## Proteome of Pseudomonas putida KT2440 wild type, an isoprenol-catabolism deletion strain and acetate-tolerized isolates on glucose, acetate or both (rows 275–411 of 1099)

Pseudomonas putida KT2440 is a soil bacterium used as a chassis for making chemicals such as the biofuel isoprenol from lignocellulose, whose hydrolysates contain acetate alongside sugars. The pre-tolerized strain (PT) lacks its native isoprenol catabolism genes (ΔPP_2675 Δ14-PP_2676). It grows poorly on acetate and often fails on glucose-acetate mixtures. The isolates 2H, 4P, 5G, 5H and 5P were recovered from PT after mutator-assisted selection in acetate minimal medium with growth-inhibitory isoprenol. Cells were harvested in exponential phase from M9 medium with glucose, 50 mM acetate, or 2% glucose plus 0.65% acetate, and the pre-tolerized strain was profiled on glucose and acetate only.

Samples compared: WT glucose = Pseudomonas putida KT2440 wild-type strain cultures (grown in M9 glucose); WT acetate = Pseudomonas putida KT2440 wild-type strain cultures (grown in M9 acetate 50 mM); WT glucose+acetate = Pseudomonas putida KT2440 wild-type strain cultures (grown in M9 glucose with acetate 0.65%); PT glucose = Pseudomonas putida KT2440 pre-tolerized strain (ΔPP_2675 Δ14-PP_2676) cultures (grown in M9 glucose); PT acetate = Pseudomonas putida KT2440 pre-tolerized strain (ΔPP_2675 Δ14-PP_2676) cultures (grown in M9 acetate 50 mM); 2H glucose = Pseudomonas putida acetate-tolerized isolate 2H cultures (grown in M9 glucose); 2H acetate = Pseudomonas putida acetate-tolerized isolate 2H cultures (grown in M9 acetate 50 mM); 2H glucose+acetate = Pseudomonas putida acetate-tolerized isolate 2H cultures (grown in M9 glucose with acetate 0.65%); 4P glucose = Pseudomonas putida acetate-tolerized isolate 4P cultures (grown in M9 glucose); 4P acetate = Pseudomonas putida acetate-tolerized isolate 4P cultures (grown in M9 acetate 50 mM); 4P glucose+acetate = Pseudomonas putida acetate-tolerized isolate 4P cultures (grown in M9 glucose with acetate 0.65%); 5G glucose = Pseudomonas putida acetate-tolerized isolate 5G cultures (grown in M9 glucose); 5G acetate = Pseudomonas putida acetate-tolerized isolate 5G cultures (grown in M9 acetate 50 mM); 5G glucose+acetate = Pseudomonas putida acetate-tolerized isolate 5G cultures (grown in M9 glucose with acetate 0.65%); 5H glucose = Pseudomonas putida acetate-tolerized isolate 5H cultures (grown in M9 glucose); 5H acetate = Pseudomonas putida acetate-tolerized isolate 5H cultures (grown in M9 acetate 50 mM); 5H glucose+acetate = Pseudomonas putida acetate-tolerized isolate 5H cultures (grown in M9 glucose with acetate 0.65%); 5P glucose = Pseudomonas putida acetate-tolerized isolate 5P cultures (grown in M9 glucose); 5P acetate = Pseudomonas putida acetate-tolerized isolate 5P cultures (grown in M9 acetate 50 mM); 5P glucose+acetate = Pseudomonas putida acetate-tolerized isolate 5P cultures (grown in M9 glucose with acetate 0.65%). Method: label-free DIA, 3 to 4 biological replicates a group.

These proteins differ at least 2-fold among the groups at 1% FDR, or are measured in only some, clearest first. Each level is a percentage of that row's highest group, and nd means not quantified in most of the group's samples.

Symbol,Description,WT glucose,WT acetate,WT glucose+acetate,PT glucose,PT acetate,2H glucose,2H acetate,2H glucose+acetate,4P glucose,4P acetate,4P glucose+acetate,5G glucose,5G acetate,5G glucose+acetate,5H glucose,5H acetate,5H glucose+acetate,5P glucose,5P acetate,5P glucose+acetate
PP_2037,"Aldolase, putative",78,55,70,3,nd,41,82,23,4,65,43,100,5,51,95,nd,50,34,85,22
rpmB,Large ribosomal subunit protein bL28,88,48,74,67,29,100,81,67,98,84,58,91,92,50,86,100,52,87,68,62
ppnP,Pyrimidine/purine nucleoside phosphorylase,87,32,34,100,52,74,27,48,65,30,52,83,45,59,71,40,56,85,21,49
lysA-1,Diaminopimelate decarboxylase,67,12,41,41,nd,79,44,11,100,25,26,99,26,10,100,34,13,73,20,8
PP_1616,D-isomer specific 2-hydroxyacid dehydrogenase family protein,32,43,43,78,56,38,48,61,26,46,76,26,51,95,35,52,100,36,43,84
PP_0251,Phosphatidic acid phosphatase type 2/haloperoxidase domain-containing protein,94,nd,81,53,nd,97,5,53,83,4,23,77,nd,nd,91,10,7,100,nd,9
PP_4517,YecA family protein,96,38,86,99,41,84,27,99,69,30,77,92,43,87,100,39,91,81,37,82
pvdQ,Acyl-homoserine lactone acylase PvdQ,9,31,54,nd,8,22,95,48,25,100,48,5,13,30,13,13,9,7,96,6
PP_4802,UPF0250 protein PP_4802,98,36,55,77,39,85,43,76,94,12,90,90,44,100,85,48,94,67,7,93
acpP,Acyl carrier protein,97,42,28,74,42,100,24,43,74,28,40,78,30,45,72,24,32,60,31,45
PP_4054,DUF2934 domain-containing protein,18,49,14,40,100,23,23,21,26,22,26,15,22,29,20,31,35,27,31,35
pykA,Pyruvate kinase,81,40,93,66,45,88,39,86,100,41,77,68,47,93,70,54,90,86,38,82
PP_0372,"Acetylornithine aminotransferase, putative",nd,nd,27,nd,nd,nd,3,32,nd,3,62,nd,71,100,nd,68,86,nd,7,71
PP_3108,Rhs-related protein,20,46,45,48,65,21,42,54,19,57,54,33,63,100,33,68,89,23,37,60
arcA,Arginine deiminase,45,80,100,32,47,37,47,90,43,43,78,47,56,92,47,56,87,39,46,75
PP_4760,"Alcohol dehydrogenase, zinc-containing",17,100,28,34,85,17,58,48,27,53,58,37,56,80,28,55,72,22,54,55
PP_4753,"N-methylproline demethylase, putative",18,88,38,32,100,13,56,70,14,67,91,3,46,62,10,42,78,19,35,97
PP_2505,GAF domain/GGDEF domain protein,22,69,15,41,100,15,42,34,8,42,54,14,44,46,34,37,53,8,57,46
PP_0353,Exonuclease,nd,17,61,nd,13,nd,47,61,nd,41,66,nd,64,95,7,47,100,nd,35,81
PP_1263,"Fusaric acid resistance protein, putative",nd,6,18,nd,10,nd,18,47,nd,23,62,nd,76,78,nd,100,75,nd,15,84
PP_1959,Uncharacterized protein,44,35,63,100,76,89,91,60,74,79,61,23,26,2,31,45,nd,71,61,72
PP_2006,Protein OrfX2/OrfX3/P47 domain-containing protein,48,54,32,36,42,100,93,87,94,100,95,70,62,60,62,57,53,87,79,65
cspA-1,Cold shock protein CspA,59,75,53,32,75,66,86,4,61,81,46,69,100,nd,64,91,nd,52,99,49
pprA,Alginate biosynthesis protein PprA,21,88,39,42,100,20,40,51,30,36,53,28,38,46,25,32,45,26,52,69
PP_2307,CHAD domain-containing protein,12,100,12,52,88,13,59,28,3,56,36,29,50,43,22,66,52,7,60,37
grpE,Protein GrpE,74,100,30,49,31,49,41,25,42,42,17,41,28,27,45,27,24,28,36,13
PP_3611,Uncharacterized protein,74,68,6,76,85,83,58,33,100,69,27,83,77,78,71,89,52,73,70,67
PP_0127,Thiol:disulfide interchange protein,83,63,20,52,21,88,12,9,56,29,9,100,42,14,87,34,38,49,21,9
cheV-3,Chemotaxis protein CheV,62,70,51,57,67,69,100,47,62,89,54,16,5,18,25,25,25,63,79,86
ibpA,Heat-shock protein IbpA,78,35,76,57,38,84,68,50,87,77,41,44,33,19,54,40,23,100,92,45
PP_4037,"Glutamate synthase, small subunit, putative",27,39,21,34,82,56,47,59,48,42,68,92,100,90,95,96,86,54,53,73
adk,Adenylate kinase,74,27,44,90,48,87,38,57,92,45,61,100,78,92,95,60,87,90,31,76
PP_3680,OLD protein-like TOPRIM domain-containing protein,27,100,77,73,65,33,90,71,71,73,63,13,11,38,10,16,19,32,88,68
PP_3089,"Type VI secretion system effector, Hcp1 family",54,65,75,41,37,36,35,81,37,36,81,58,71,100,60,68,89,32,36,72
nuoF,"NADH dehydrogenase I, F subunit",50,38,83,36,53,46,56,91,46,52,83,52,79,100,50,75,97,45,58,94
PP_2936,"ABC transporter, ATP-binding protein",65,24,67,43,nd,83,13,45,100,13,28,68,19,29,86,32,30,86,42,22
PP_1264,"Fusaric acid resistance protein, putative",15,nd,21,nd,9,nd,27,52,nd,27,71,nd,65,100,18,83,84,7,9,78
pqqC,Pyrroloquinoline-quinone synthase,25,30,42,27,22,24,22,67,24,24,68,33,32,100,35,30,95,30,22,87
PP_3788,"Non-ribosomal peptide synthetase, putative",76,nd,56,98,22,60,36,88,100,58,81,33,7,21,22,19,14,84,42,66
cobW,Cobalamin biosynthesis protein CobW,82,31,50,99,52,88,42,56,100,50,53,76,47,52,82,45,47,91,35,54
sucC,Succinate--CoA ligase [ADP-forming] subunit beta,100,78,47,64,44,79,43,41,78,40,38,77,42,45,80,40,44,77,46,39
pqqB,Coenzyme PQQ synthesis protein B,41,5,39,25,19,22,12,59,26,24,65,44,38,100,44,29,91,22,14,72
PP_1121,OmpA family protein,20,100,29,38,88,42,50,40,41,48,40,38,50,52,38,66,49,39,41,40
PP_0768,Response regulator/TPR domain protein,65,80,81,70,100,73,79,83,99,99,79,nd,nd,9,nd,nd,nd,77,52,88
PP_1210,"DNA-binding stress protein, putative",47,94,82,53,80,40,59,83,42,52,89,46,54,100,44,54,95,39,57,81
ccoO-1,"Cytochrome c oxidase, cbb3-type, subunit II",55,45,100,35,32,27,73,90,46,52,67,25,42,77,24,32,80,34,66,71
PP_2680,Aldehyde dehydrogenase family protein,nd,17,nd,7,4,100,14,12,45,12,nd,28,11,nd,24,8,nd,85,9,8
PP_4554,Activator of Hsp90 ATPase homologue 1/2-like C-terminal domain-containing protein,nd,44,6,5,56,nd,21,29,nd,55,73,nd,100,48,7,84,77,nd,28,51
PP_1087,"Outer membrane protein, OmpA family",5,100,6,6,79,3,60,15,7,58,18,nd,nd,nd,nd,nd,nd,9,67,55
PP_1289,UPF0246 protein PP_1289,88,15,81,85,28,81,16,100,96,47,92,98,43,87,97,47,86,78,nd,90
PP_1069,"Amino acid ABC transporter, permease protein",10,100,8,9,26,14,48,8,9,46,13,13,36,6,14,31,7,17,49,21
arcC,Carbamate kinase,41,78,78,30,40,32,61,89,33,43,91,47,65,96,46,71,100,26,44,87
PP_3290,Universal stress protein family,16,27,53,51,20,18,22,100,24,9,83,10,38,94,16,25,92,19,19,97
glpE,Thiosulfate sulfurtransferase GlpE,80,11,5,100,15,94,nd,15,61,10,69,23,11,54,91,nd,50,77,nd,44
PP_0086,Dodecin flavoprotein,9,100,6,27,35,22,32,28,15,31,39,17,41,33,18,28,28,9,32,36
PP_5008,Polyhydroxyalkanoate granule-associated protein GA1,13,72,19,58,100,11,27,39,8,34,40,34,42,46,30,34,44,10,45,44
PP_4012,"Isocitrate dehydrogenase, NADP-dependent, monomeric-type",65,44,100,53,51,56,60,94,62,59,85,48,68,87,48,68,88,57,65,86
PP_1245,SH3b domain-containing protein,86,11,52,72,34,100,53,44,87,52,34,91,59,30,73,58,34,95,52,33
trpG,"Anthranilate synthase, component II",89,19,75,77,35,95,46,60,100,55,57,78,59,69,84,54,75,81,35,58
PP_0223,"Monooxygenase, DszC family",nd,nd,100,nd,nd,nd,nd,46,nd,nd,58,nd,nd,nd,nd,nd,6,nd,nd,43
PP_1352,Nucleotide-binding protein PP_1352,100,18,55,98,40,97,23,71,86,35,82,94,58,85,94,58,84,91,18,80
PP_4065,"3-methylcrotonyl-CoA carboxylase, beta subunit, putative",12,100,3,6,82,18,22,nd,34,12,nd,38,47,5,42,59,12,22,22,10
rplL,Large ribosomal subunit protein bL12,85,100,58,50,38,65,41,35,58,46,20,59,37,27,56,34,23,52,43,15
PP_4737,"D-lactate dehydrogenase, putative",45,44,90,39,30,69,93,70,100,80,66,nd,7,nd,nd,nd,10,54,59,57
oprG,Outer membrane protein OprG,12,100,12,2,nd,5,6,5,6,20,12,4,28,20,4,46,9,4,34,38
acnA,Aconitate hydratase,27,100,47,59,97,57,69,89,59,64,78,53,82,71,61,84,75,49,60,82
chrR,Quinone reductase,16,100,27,48,88,21,62,52,15,68,54,41,64,68,39,73,69,47,59,62
ahpF,Alkyl hydroperoxide reductase subunit F,39,nd,22,45,18,56,nd,nd,48,nd,3,97,nd,nd,100,nd,14,65,nd,5
glgB,"1,4-alpha-glucan branching enzyme GlgB",12,100,23,38,85,17,41,50,33,40,50,13,38,67,29,59,57,19,53,57
PP_1499,Flavohemoglobin expression-modulating QEGLA motif protein,4,60,26,22,44,15,67,83,1,69,100,31,77,89,13,75,87,74,18,95
PP_5258,Aldehyde dehydrogenase family protein,17,84,15,40,100,17,52,25,21,40,34,19,34,42,33,36,44,28,44,42
braF,"Branched-chain amino acid ABC transporter, ATP-binding protein",34,77,20,44,100,55,60,20,51,61,15,45,29,14,36,27,15,55,54,17
PP_1832,"1,2-dihydroxy-3-keto-5-methylthiopentene dioxygenase",5,18,57,5,10,nd,16,61,nd,29,70,19,36,100,22,52,97,15,17,60
PP_4013,MutT/nudix family protein,20,2,34,16,20,16,9,63,28,13,57,20,34,96,22,32,100,13,15,56
rpsN,Small ribosomal subunit protein uS14,87,50,71,71,34,92,66,67,100,70,60,88,76,48,86,93,49,90,72,62
oprF,Outer membrane protein OprF,23,100,19,37,45,42,47,39,30,43,41,38,46,46,40,49,45,34,44,51
PP_5165,"Lipoprotein, putative",100,15,37,63,nd,89,12,15,93,18,22,95,15,15,69,22,12,75,9,18
ssuF,Organosulfonate utilization protein SsuF,44,49,100,nd,12,29,29,82,15,nd,74,16,30,60,16,nd,42,55,27,85
fadDx,Acyl-CoA ligase,nd,100,nd,nd,62,7,24,nd,9,28,nd,34,67,17,68,41,36,nd,32,nd
PP_1291,PhoH family protein,32,100,82,61,67,46,79,71,51,74,73,37,51,66,27,44,62,59,88,92
leuC,3-isopropylmalate dehydratase large subunit,79,48,62,52,43,84,69,50,100,69,47,93,67,43,95,66,46,86,79,48
rpmF,Large ribosomal subunit protein bL32,100,30,81,66,26,91,63,42,76,59,45,65,59,39,71,71,43,78,58,44
PP_4261,Cation-transporting P-type ATPase,28,22,55,13,6,4,47,65,54,12,100,4,57,49,nd,47,47,11,23,79
PP_3802,"Cation ABC transporter, ATP-binding protein, putative",15,100,77,9,59,13,93,50,11,83,63,14,18,32,15,29,73,17,72,25
ilvB,Acetolactate synthase,51,82,89,38,42,57,94,77,61,89,73,63,99,75,63,100,76,58,89,74
PP_0673,Uncharacterized protein,28,nd,nd,9,nd,44,nd,nd,24,nd,nd,86,17,12,100,30,11,42,nd,nd
rplO,Large ribosomal subunit protein uL15,86,66,84,63,46,95,85,60,85,80,58,100,83,47,100,81,53,88,86,63
fliD,Flagellar hook-associated protein 2,25,100,39,18,64,7,54,24,12,57,32,nd,nd,nd,nd,nd,nd,14,53,32
pqqE,PqqA peptide cyclase,5,nd,32,8,nd,nd,nd,31,nd,nd,40,nd,nd,100,15,10,80,9,nd,78
PP_4059,"Trehalose synthase, putative",nd,75,8,21,100,10,23,71,14,29,71,20,49,63,4,63,68,nd,14,82
nuoI,NADH-quinone oxidoreductase subunit I,48,59,72,37,58,48,69,80,49,66,86,33,79,95,43,76,96,44,67,100
katG,Catalase-peroxidase,41,100,37,56,85,45,54,56,47,57,56,62,65,65,60,67,66,51,65,67
PP_1481,"Betaine aldehyde dehydrogenase, putative",20,90,30,34,100,17,42,27,23,44,39,37,40,40,31,38,40,35,52,40
thiC,Phosphomethylpyrimidine synthase,49,100,46,52,40,54,51,37,62,47,42,57,52,52,57,54,51,56,55,27
PP_3289,"Acetyltransferase, GNAT family",13,8,59,20,nd,13,13,74,17,26,80,16,17,73,24,18,77,18,10,100
PP_1214,Probable transcriptional regulatory protein PP_1214,54,5,77,61,34,70,31,51,100,36,53,46,36,47,57,36,57,56,30,46
PP_1274,"Oxidoreductase, short-chain dehydrogenase/reductase family",25,100,32,33,61,16,66,58,16,72,47,14,59,40,14,56,49,23,46,83
prmA,Ribosomal protein L11 methyltransferase,39,6,31,36,55,47,82,37,49,80,39,54,100,48,44,74,47,43,16,24
PP_0541,"Acetyltransferase, GNAT family",27,69,40,51,76,29,46,72,30,46,78,45,68,100,42,50,97,36,28,79
PP_3742,Glutathione S-transferase family protein,48,69,51,85,87,34,74,78,36,80,100,32,37,84,24,54,82,51,42,98
PP_5389,Isoprenylcysteine carboxyl methyltransferase,21,59,32,28,28,24,73,63,16,84,92,29,48,66,23,61,99,14,46,100
gcvP2,Glycine dehydrogenase (decarboxylating) 2,16,82,26,26,100,9,43,59,36,33,41,16,41,55,18,35,56,17,34,39
PP_4066,"Enoyl-CoA hydratase, putative",46,100,36,35,69,60,72,38,46,63,10,63,70,46,82,55,60,45,67,6
rnk,Nucleoside diphosphate kinase regulator,74,nd,37,94,48,92,17,52,100,26,45,69,24,49,78,22,33,87,14,48
PP_3602,Ketoglutarate semialdehyde dehydrogenase,19,100,12,15,79,16,44,28,7,32,14,29,28,17,25,46,23,12,46,32
PP_5341,"ABC transporter, periplasmic polyamine-binding protein, putative",nd,36,nd,nd,16,nd,25,nd,nd,32,nd,nd,97,6,nd,100,7,6,53,6
rplA,Large ribosomal subunit protein uL1,88,60,83,64,50,97,69,59,94,69,52,100,76,47,91,70,48,86,83,53
PP_2292,Uncharacterized protein,30,62,32,44,100,31,38,57,37,36,58,49,41,70,43,46,63,30,39,60
thiI,tRNA sulfurtransferase,61,54,81,27,11,63,53,31,71,64,38,74,65,34,100,84,39,66,51,31
PP_4222,"SyrP protein, putative",38,79,48,14,35,23,100,50,24,89,35,28,19,18,26,7,25,34,76,9
PP_4849,"DnaK protein, putative",78,15,47,52,7,81,26,29,96,17,26,98,32,8,100,21,33,78,31,40
frr,Ribosome-recycling factor,98,18,69,79,39,100,47,48,93,47,63,92,67,74,93,65,68,87,19,61
PP_3808,Antibiotic synthesis protein MbtH,31,82,60,3,36,8,100,19,16,79,15,25,38,nd,12,nd,nd,8,96,nd
PP_1017,"Sugar ABC transporter, permease protein",97,nd,32,48,nd,68,9,nd,73,12,26,100,13,nd,98,16,18,69,nd,22
map,Methionine aminopeptidase,54,12,24,42,9,49,15,52,33,17,54,40,33,52,31,39,64,51,14,100
PP_2238,"Peptidase, M24 family protein",26,73,26,42,100,23,51,43,34,46,43,43,43,61,32,51,53,37,44,41
PP_3706,ATP-grasp fold RimK-type domain-containing protein,78,78,94,100,75,38,80,91,81,84,74,28,20,19,35,20,37,67,90,76
PP_0357,ACT domain protein,4,80,4,35,100,18,33,39,31,48,42,27,40,45,25,38,51,20,47,55
cyoB,"Cytochrome o ubiquinol oxidase, subunit I",30,57,84,31,48,41,96,75,45,84,78,31,75,80,38,100,83,44,64,67
PP_0299,Uncharacterized protein,57,nd,nd,100,21,9,3,7,9,4,6,51,6,7,74,nd,6,24,nd,6
PP_4983,Flavin-containing monamine oxidase family protein,38,74,26,85,100,33,82,31,37,59,14,95,82,87,69,85,86,46,58,23
rpsP,Small ribosomal subunit protein bS16,80,48,76,61,36,90,57,56,100,58,52,85,69,44,91,74,48,77,58,51
PP_4570,Aspartyl/asparaginy/proline hydroxylase domain-containing protein,46,65,92,44,53,44,87,79,46,72,79,26,60,70,37,77,86,33,64,100
PP_4038,Dihydroorotate dehydrogenase family protein,40,57,32,40,78,45,59,55,51,53,67,100,97,86,95,98,86,50,65,74
katA,Catalase,79,52,70,71,27,78,48,98,91,36,78,96,31,56,100,26,48,99,45,70
PP_5154,"Oxidoreductase, FAD-binding, putative",26,100,27,38,71,12,37,32,29,43,57,28,57,62,54,58,61,25,44,67
PP_0804,"Protein secretion ABC efflux system, permease and ATP-binding protein",11,67,13,28,100,13,26,26,18,34,31,19,29,28,5,46,19,27,22,49
bkdA2,"2-oxoisovalerate dehydrogenase, beta subunit",nd,100,10,nd,26,nd,17,nd,nd,12,13,36,41,24,32,36,21,6,22,6
PP_0743,Conserved protein with NAD(P)-binding Rossmann-fold domain,23,100,35,57,54,31,46,38,23,63,44,19,59,30,8,52,41,29,43,57
leuD,3-isopropylmalate dehydratase small subunit,85,52,60,58,44,81,64,48,85,65,40,100,62,50,98,57,41,73,63,36
fliC,Flagellin,98,99,99,51,50,82,53,100,72,47,99,nd,nd,nd,nd,nd,nd,70,48,89
hmp,Flavohemoprotein,61,nd,19,54,nd,80,nd,51,91,nd,34,99,18,33,100,nd,18,77,nd,36
PP_2335,Citrate synthase,50,100,37,56,98,61,82,49,64,76,43,82,98,79,73,95,77,59,81,45
PP_1153,"Lipoprotein, putative",nd,nd,12,nd,nd,nd,22,66,nd,7,89,nd,nd,97,nd,nd,100,nd,nd,86
PP_0215,Response regulator,34,71,28,55,78,18,69,47,9,60,76,54,79,100,51,89,99,42,42,89
PP_2007,P-47-related protein,44,55,25,28,41,100,89,82,81,91,80,60,80,67,58,68,48,89,83,62
PP_4867,"Branched-chain amino acid ABC transporter, periplasmic amino acid-binding protein",48,91,13,63,81,48,24,17,65,30,12,82,100,54,86,73,49,49,30,35